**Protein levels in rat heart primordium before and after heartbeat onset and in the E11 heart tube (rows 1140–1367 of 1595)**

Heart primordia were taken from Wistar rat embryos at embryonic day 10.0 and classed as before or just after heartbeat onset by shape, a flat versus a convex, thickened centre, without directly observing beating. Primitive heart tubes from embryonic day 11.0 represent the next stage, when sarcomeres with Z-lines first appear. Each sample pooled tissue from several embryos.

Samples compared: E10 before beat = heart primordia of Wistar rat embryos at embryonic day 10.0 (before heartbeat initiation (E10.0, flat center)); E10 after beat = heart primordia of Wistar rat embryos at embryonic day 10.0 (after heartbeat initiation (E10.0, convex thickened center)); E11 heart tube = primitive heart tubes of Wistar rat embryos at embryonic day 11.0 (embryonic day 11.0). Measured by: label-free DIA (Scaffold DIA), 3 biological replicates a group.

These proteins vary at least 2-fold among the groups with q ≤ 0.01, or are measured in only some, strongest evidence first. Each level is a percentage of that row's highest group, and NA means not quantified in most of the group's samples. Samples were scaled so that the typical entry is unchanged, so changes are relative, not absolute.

| gene name | accession | E10 before beat | E10 after beat | E11 heart tube |
| --- | --- | --- | --- | --- |
| Zfp219 | Q66H48 | 96 | 100 | 47 |
| Bpnt1 | Q9Z1N4 | 52 | 49 | 100 |
| Setd1a | A0A0G2K6T6 | 88 | 100 | 38 |
| Ckb | P07335 | 39 | 44 | 100 |
| Kmt2b | A0A0G2K1E3 | 95 | 100 | 43 |
| Mtss2 | D4A3S6 | NA | 27 | 100 |
| Them4 | Q566R0 | 41 | 33 | 100 |
| Cachd1 | D4ADK4 | 83 | 100 | 39 |
| LOC100910046 | D3ZR88 | 84 | 100 | 44 |
| Usp28 | D3ZJ96 | 48 | 42 | 100 |
| Arl6ip1 | Q7TMZ5 | 50 | 42 | 100 |
| Ttk | A0A0G2K2S5 | 100 | 97 | 41 |
| Dctn5 | G3V8C0 | 58 | 48 | 100 |
| Rpl7l1 | D4A1K2 | 79 | 100 | 44 |
| Mdm1 | Q5PQN4 | 100 | 79 | 30 |
| Zscan26 | D3ZFY2 | 93 | 100 | 40 |
| Phf23 | Q6AY75 | 90 | 100 | 47 |
| Mtpn | P62775 | 36 | 80 | 100 |
| Phf6 | D3ZQV8 | 100 | 97 | 48 |
| Acbd5 | A0FKI7 | 54 | 29 | 100 |
| Cert1 | D4ACN6 | 48 | 45 | 100 |
| Tex264 | Q5XIF0 | 41 | 36 | 100 |
| Pwwp3a | B1H224 | 98 | 100 | 37 |
| Necap2 | Q6P756 | 83 | 100 | 43 |
| Il17rd | D3ZGQ0 | 89 | 100 | 36 |
| Vwa5a | Q75WE7 | 88 | 100 | 40 |
| Zfp608 | D3ZNA1 | 95 | 100 | 45 |
| Adamts1 | Q9WUQ1 | 41 | 36 | 100 |
| Helz2 | D4ADC2 | 100 | 79 | 28 |
| Dnajc24 | F1M2S2 | 96 | 100 | 40 |
| Crabp2 | P51673 | 82 | 100 | 39 |
| Notch2 | Q9QW30 | 100 | 91 | 36 |
| Acsl5 | O88813 | 52 | 44 | 100 |
| Cep55 | Q4V7C8 | 44 | 35 | 100 |
| Ptges2 | D4AE56 | 44 | 43 | 100 |
| Luzp1 | Q9ESV1 | 100 | 98 | 48 |
| Utp18 | D3ZNH2 | 99 | 100 | 48 |
| Flt1 | P53767 | 44 | 30 | 100 |
| Zeb1 | Q62947 | 43 | 60 | 100 |
| Emilin1 | D3Z9E1 | 47 | 54 | 100 |
| Golga1 | D4A6K4 | 41 | 33 | 100 |
| App | P08592 | 47 | 51 | 100 |
| Tacc3 | D3Z962 | 100 | 100 | 43 |
| Mob3a | B5DEX8 | 100 | 90 | 32 |
| Lrrc8c | Q498T9 | 33 | 33 | 100 |
| Naa20 | B2RZ44 | 33 | 49 | 100 |
| Cactin | B2GUU0 | 87 | 100 | 43 |
| Chsy1 | D3ZRM3 | 41 | 44 | 100 |
| Ncs1 | P62168 | 53 | 45 | 100 |
| Pgm3 | D3ZFX4 | 56 | 50 | 100 |
| Slc12a6 | G3V6N7 | 89 | 100 | 33 |
| Cdyl | Q6AYK9 | 44 | 47 | 100 |
| Rbm34 | Q5M9F1 | 100 | 94 | 46 |
| Ska2 | Q5I0J4 | 100 | 100 | 37 |
| Ubxn4 | Q5HZY0 | 42 | 45 | 100 |
| Synj1 | Q62910 | 48 | 44 | 100 |
| C4bpa | Q63514 | 48 | 37 | 100 |
| Taf1c | Q6P773 | 82 | 100 | 28 |
| Pgls | P85971 | 31 | 59 | 100 |
| Ift56 | Q5U2N8 | 100 | 99 | 35 |
| Rock2 | Q62868 | 54 | 50 | 100 |
| Bin1 | O08839 | 100 | 97 | 38 |
| Sap30 | D3ZC08 | 100 | 93 | 43 |
| Pigk | Q5XIP2 | 39 | 42 | 100 |
| Atpaf1 | D3ZY50 | 38 | 39 | 100 |
| Chchd1 | B5DER5 | 55 | 41 | 100 |
| Cyc1 | D3ZFQ8 | 53 | 48 | 100 |
| Trmt11 | Q7TNK6 | 100 | 93 | 40 |
| Commd3 | Q6P9U3 | 31 | 49 | 100 |
| Plbd2 | Q4QQW8 | 76 | 100 | 49 |
| Hbq1b | D4A021 | 30 | 28 | 100 |
| Sec24a | D3ZZA8 | 46 | 55 | 100 |
| Phkb | Q5RKH5 | 36 | 43 | 100 |
| Ddhd2 | D3ZJ91 | 34 | 27 | 100 |
| Mug1 | Q03626 | 79 | 100 | 47 |
| Glce | D3ZIK0 | 82 | 100 | 33 |
| Vat1 | Q3MIE4 | 48 | 57 | 100 |
| Fzd1 | Q08463 | 42 | 43 | 100 |
| Herc1 | A0A0G2JTT6 | 43 | 44 | 100 |
| Ndufs8 | B0BNE6 | 51 | 50 | 100 |
| Agfg2 | A0A0G2K7G2 | 39 | 28 | 100 |
| Madd | O08873 | 97 | 100 | 28 |
| Cdk6 | F1MA87 | 48 | 47 | 100 |
| Ndufa12 | F1LXA0 | 55 | 49 | 100 |
| Cdca3 | Q68FW2 | 100 | 89 | 43 |
| Parvb | D3ZKG5 | 51 | 36 | 100 |
| Gnao1 | P59215 | 47 | 51 | 100 |
| Evi5 | D3ZJN9 | 81 | 100 | 47 |
| Aagab | Q9R0Z7 | 100 | 82 | 28 |
| Rgs10 | P49806 | 40 | 34 | 100 |
| Fxr2 | B1H2A6 | 50 | 49 | 100 |
| Pcolce | O08628 | 52 | 42 | 100 |
| Pgghg | D3ZY02 | 42 | 43 | 100 |
| Atp6v0d1 | Q5M7T6 | 33 | 57 | 100 |
| Stxbp6 | D3ZCI5 | 38 | 37 | 100 |
| Cd40 | Q4QQW2 | 30 | 34 | 100 |
| Kyat3 | Q58FK9 | 94 | 100 | 41 |
| Poli | D4A8I8 | 100 | 97 | 33 |
| Nol10 | Q66H99 | 100 | 100 | 48 |
| Znrd2 | D3ZG88 | 30 | 54 | 100 |
| Ogdhl | D3ZQD3 | 100 | 81 | 33 |
| Rad18 | A0JPN0 | 85 | 100 | 27 |
| Micu2 | Q99P63 | 43 | 53 | 100 |
| Smad6 | D3ZAQ2 | 33 | NA | 100 |
| Agk | D3Z9L0 | 48 | 49 | 100 |
| Ccdc134 | Q5M862 | 84 | 100 | 46 |
| Bub1b | F1LMI1 | 100 | 94 | 40 |
| Spg11 | A0A0G2JZP7 | 100 | 68 | 31 |
| Wdr75 | A0A0G2K9A7 | 100 | 90 | 45 |
| Ptar1 | D3ZWG9 | 49 | 48 | 100 |
| Nudt14 | D4A1D4 | 94 | 100 | 40 |
| Ubqln4 | D4A3P1 | 35 | 85 | 100 |
| Lamb2 | P15800 | 36 | 45 | 100 |
| Foxc2 | Q63246 | 78 | 100 | 36 |
| Gstm4 | Q5BK56 | 29 | 39 | 100 |
| Acvr1 | P80201 | 38 | 36 | 100 |
| Tpcn1 | Q9WTN5 | 73 | 40 | 100 |
| Tacc2 | A0A0G2K598 | 46 | 48 | 100 |
| Kif21b | F1M5N7 | 100 | 94 | 44 |
| Gemin4 | F1LWL5 | 91 | 100 | 34 |
| Capg | Q6AYC4 | 100 | 79 | 43 |
| Atp5me | P29419 | 47 | 47 | 100 |
| Tut1 | Q3MHT4 | 91 | 100 | 44 |
| Q66H24 | Q66H24 | 100 | 91 | 38 |
| RGD1308134 | B0BNM4 | 83 | 100 | 45 |
| Phf20l1 | Q4V9H5 | 32 | 40 | 100 |
| Sulf1 | Q8VI60 | 91 | 100 | 45 |
| Crlf3 | M0RDG7 | 49 | 43 | 100 |
| Ppip5k2 | F1LPI7 | 100 | 74 | 45 |
| Plxna3 | D3ZPX4 | 89 | 100 | 39 |
| B4gat1 | D3ZHA1 | 37 | 40 | 100 |
| Timm8a | Q9WVA1 | 33 | 89 | 100 |
| Prkar2b | P12369 | 42 | 42 | 100 |
| Ski | A0A0G2K628 | 100 | 85 | 31 |
| Pip4p1 | Q5PPM8 | 100 | 98 | 36 |
| Ndc80 | F7F189 | 97 | 100 | 47 |
| Fkbp8 | Q3B7U9 | 50 | 49 | 100 |
| Zdbf2 | D4A582 | 93 | 100 | 47 |
| Gnb4 | O35353 | 49 | 42 | 100 |
| Rhod | D4ADM8 | 41 | 31 | 100 |
| Fahd2a | B2RYW9 | 50 | 50 | 100 |
| Ttc3 | D3ZSP7 | 99 | 100 | 48 |
| Ube2c | D3ZUW6 | 43 | 47 | 100 |
| Wdr45 | Q5U2Y0 | 52 | 49 | 100 |
| Dbn1 | Q07266 | 92 | 100 | 50 |
| Hbb | P02091 | 41 | 31 | 100 |
| Sufu | Q4V8C6 | 100 | 95 | 46 |
| Casp8ap2 | D4A7V6 | 95 | 100 | 35 |
| Ank1 | D3Z9Z0 | 42 | 32 | 100 |
| Slc29a1 | O54698 | 44 | 61 | 100 |
| Tbcel | Q5PQJ7 | 54 | 41 | 100 |
| Nek3 | D3ZTD6 | 100 | 87 | 30 |
| Scd2 | Q6P7B9 | 95 | 100 | 38 |
| Tmed7 | D3ZTX0 | 61 | 46 | 100 |
| Nat9 | B0BN73 | 52 | 42 | 100 |
| Meis1 | B1WC31 | 48 | 64 | 100 |
| Noc3l | D4AB23 | 100 | 93 | 47 |
| Fzd2 | Q08464 | 100 | 81 | 48 |
| Cep170b | D4A1G8 | 100 | 99 | 48 |
| Aif1l | D3ZRD9 | 49 | 49 | 100 |
| Cyb5b | P04166 | 35 | 66 | 100 |
| Mrps6 | F1M6D0 | 74 | 43 | 100 |
| Sec24d | G3V9S9 | 44 | 43 | 100 |
| Cryab | P23928 | 44 | 32 | 100 |
| Dcxr | Q920P0 | 100 | 80 | 42 |
| Ints12 | Q68FR3 | 100 | 92 | 44 |
| Cnot3 | D3ZUV9 | 93 | 100 | 50 |
| Rnf123 | D3ZXK7 | 41 | 38 | 100 |
| Set | Q63945 | 100 | 94 | 42 |
| Ttll4 | D4A331 | 94 | 100 | 39 |
| Micu1 | Q6P6Q9 | 45 | 47 | 100 |
| Usp25 | D4ACD3 | 48 | 45 | 100 |
| Cbr3 | B2GV72 | 100 | 70 | 33 |
| Tsc22d2 | D3ZDW3 | 49 | 43 | 100 |
| Nadk | F7EXV6 | 100 | 75 | 32 |
| Rtn4ip1 | B2GUZ6 | 51 | 49 | 100 |
| Katnal1 | Q5XIK7 | 43 | 52 | 100 |
| Ppbp | Q99ME0 | 59 | 39 | 100 |
| Cry1 | Q32Q86 | 100 | 89 | 35 |
| Uhrf1bp1 | D3ZMR2 | 47 | 51 | 100 |
| Ppp6r2 | F1M6T6 | 31 | NA | 100 |
| Colec12 | Q4V885 | 100 | 85 | 30 |
| Ptprg | F1LP13 | 50 | 42 | 100 |
| Ndufa13 | D3ZE15 | 50 | 50 | 100 |
| Tubb1 | M0R8B6 | 48 | 37 | 100 |
| Hibadh | P29266 | 47 | 47 | 100 |
| Tsfm | Q9QYU2 | 55 | 48 | 100 |
| Timm21 | Q5U2X7 | 47 | 45 | 100 |
| Gpam | P97564 | 72 | 31 | 100 |
| Cep85 | A0A0G2JUV7 | 92 | 100 | 48 |
| Shroom3 | F1LP26 | 46 | 50 | 100 |
| Usp33 | F1LPJ7 | 58 | 100 | 31 |
| A0A096MJJ0 | A0A096MJJ0 | 42 | 38 | 100 |
| Armcx1 | Q5U310 | 38 | 50 | 100 |
| Bex1 | Q3MKQ2 | 57 | 39 | 100 |
| Zfp444 | D3ZV88 | 99 | 100 | 33 |
| Hook1 | D3ZB48 | 98 | 100 | 44 |
| Fcho2 | D3ZYR1 | 36 | 41 | 100 |
| Usp6nl | D3ZL57 | 62 | 100 | 34 |
| Cat | P04762 | 45 | 38 | 100 |
| Pcgf6 | Q5XI70 | 100 | 94 | 41 |
| Lrch2 | D4A456 | 99 | 100 | 32 |
| Lrwd1 | A0A140UHX1 | 70 | 100 | 43 |
| Tnrc6b | F1LV37 | 58 | 46 | 100 |
| Pdlim2 | Q6AYD6 | 100 | 41 | NA |
| Ccdc8 | P62521 | 33 | 36 | 100 |
| Mgmt | P24528 | 87 | 100 | 37 |
| Arg1 | P07824 | 66 | 100 | 40 |
| Dlat | P08461 | 44 | 48 | 100 |
| Brwd1 | D4AAI9 | 100 | 88 | 34 |
| Fahd1 | Q6AYQ8 | 58 | 48 | 100 |
| Dipk2a | D4A3J1 | 43 | 41 | 100 |
| Mycbp2 | D4A2D3 | 100 | 100 | 49 |
| Fam210a | Q5XIJ4 | 49 | 52 | 100 |
| Caskin2 | D4A9T0 | 42 | 35 | 100 |
| Pdxdc1 | G3V6B0 | 47 | 53 | 100 |
| Jun | P17325 | 34 | 62 | 100 |
| Chek1 | Q91ZN7 | 93 | 100 | 43 |
| Atr | D3Z822 | 100 | 97 | 45 |
| Orc1 | Q80Z32 | 100 | 88 | 34 |
| Blvrb | B5DF65 | 60 | 38 | 100 |
| Ubac1 | Q5XIR9 | 43 | 44 | 100 |
| Ak3 | P29411 | 48 | 49 | 100 |
| Tmem161a | F7EZW5 | 47 | 41 | 100 |
| Col1a2 | P02466 | 100 | 33 | 99 |
| Ada | Q920P6 | 62 | 47 | 100 |
| Tcf3 | P21677 | 100 | 100 | 40 |
| Mab21l2 | D4ACZ1 | 39 | 60 | 100 |